## Soluble proteome of baker's yeast after 30 minutes at 25, 37 or 42 °C

Yeast cultures grown at 25 °C were heat stressed for 30 minutes at 37 °C or 42 °C, lysed, and the soluble fraction left after pelleting insoluble material was analysed. A protein's level in this fraction reflects both how much the cell makes and how much stays in solution, because heat causes some proteins to aggregate or condense and sediment. The heat shock response meanwhile induces chaperones and enzymes that make protective metabolites such as trehalose and glycerol.

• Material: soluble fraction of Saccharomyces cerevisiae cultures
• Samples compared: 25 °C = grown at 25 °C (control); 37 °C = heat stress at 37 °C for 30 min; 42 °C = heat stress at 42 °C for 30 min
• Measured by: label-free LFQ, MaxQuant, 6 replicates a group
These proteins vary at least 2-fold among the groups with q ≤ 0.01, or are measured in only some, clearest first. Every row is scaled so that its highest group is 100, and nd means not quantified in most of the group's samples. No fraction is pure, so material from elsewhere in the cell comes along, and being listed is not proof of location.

Gene	Name	25 °C	37 °C	42 °C
HSP104	Heat shock protein 104	15	94	100
HSP78	Heat shock protein 78, mitochondrial	15	84	100
YGR250C	Uncharacterized RNA-binding protein YGR250C	4	71	100
RTC3	Restriction of telomere capping protein 3	4	95	100
HSP82	ATP-dependent molecular chaperone HSP82	17	93	100
TSL1	Trehalose synthase complex regulatory subunit TSL1	13	100	53
PGM2	Phosphoglucomutase 2	15	100	43
TFS1	Carboxypeptidase Y inhibitor	12	100	56
ALD3	Aldehyde dehydrogenase [NAD(P)+] 2	12	100	43
RGI1	Respiratory growth induced protein 1	21	80	100
CPR6	Peptidyl-prolyl cis-trans isomerase CPR6	30	90	100
HXK1	Hexokinase-1	29	100	67
YBR085C-A	Uncharacterized protein YBR085C-A	14	83	100
TPS1	Alpha,alpha-trehalose-phosphate synthase [UDP-forming] 56 kDa subunit	32	100	74
HSP26	Heat shock protein 26	14	100	92
SSA1	Heat shock protein SSA1	40	100	90
GRE3	NADPH-dependent aldose reductase GRE3	28	100	63
HSP42	Heat shock protein 42	19	100	63
GCY1	Glycerol 2-dehydrogenase (NADP(+))	19	100	40
GDB1	Glycogen debranching enzyme	16	100	31
SIS1	Protein SIS1	32	80	100
DBP2	ATP-dependent RNA helicase DBP2	100	93	15
FES1	Hsp70 nucleotide exchange factor FES1	25	59	100
PNC1	Nicotinamidase	33	100	65
RCN2	Regulator of calcineurin 2	35	100	81
SOL1	6-phosphogluconolactonase-like protein 1	44	100	100
GPM2	Phosphoglycerate mutase 2	31	100	66
GPD1	Glycerol-3-phosphate dehydrogenase [NAD(+)] 1	47	100	89
YMR196W	Uncharacterized protein YMR196W	24	100	35
TPS2	Trehalose-phosphatase	30	100	51
GLK1	Glucokinase-1	39	100	62
ARO10	Transaminated amino acid decarboxylase	25	100	28
NOP4	Nucleolar protein 4	100	67	25
CIT2	Citrate synthase, peroxisomal	32	100	78
BDH1	(R,R)-butanediol dehydrogenase	46	100	70
UGP1	UTP--glucose-1-phosphate uridylyltransferase	34	100	62
SDS24	Protein SDS24	39	100	85
OLA1	Obg-like ATPase 1	100	87	29
AIM17	Probable oxidoreductase AIM17	37	100	48
YMR090W	UPF0659 protein YMR090W	37	100	59
TMA17	Translation machinery-associated protein 17	32	100	81
HSP150	Cell wall mannoprotein HSP150	44	100	95
YGL039W	Putative uncharacterized oxidoreductase YGL039W	100	88	34
CWP1	Cell wall protein CWP1	34	100	44
DCS2	Inactive diphosphatase DCS2	41	100	56
GPH1	Glycogen phosphorylase	39	100	52
GSY2	Glycogen [starch] synthase isoform 2	40	100	60
ARO9	Aromatic amino acid aminotransferase 2	49	100	69
LSG1	Large subunit GTPase 1	100	73	40
ZPR1	Zinc finger chaperone ZPR1	43	57	100
PYK2	Pyruvate kinase 2	46	100	51
NTH1	Cytosolic neutral trehalase	47	100	72
BUG1	Binder of USO1 and GRH1 protein 1	46	68	100
HRK1	Serine/threonine-protein kinase HRK1	50	83	100
YSC84	Protein YSC84	48	100	90

Several chaperones, including HSP104, HSP78, HSP82, SIS1 and FES1, are highest after the 42 °C shift, whereas the small heat shock proteins HSP26 and HSP42 and the Hsp70 SSA1 peak at 37 °C. Trehalose and glycogen enzymes (TSL1, TPS1, TPS2, PGM2, GDB1) and glycerol-related reductases peak at 37 °C and are lower again at 42 °C. The RNA helicase DBP2 falls sharply in the soluble fraction at 42 °C; because this is a soluble extract, such a drop can mean that the protein has moved into insoluble assemblies and not that it was degraded.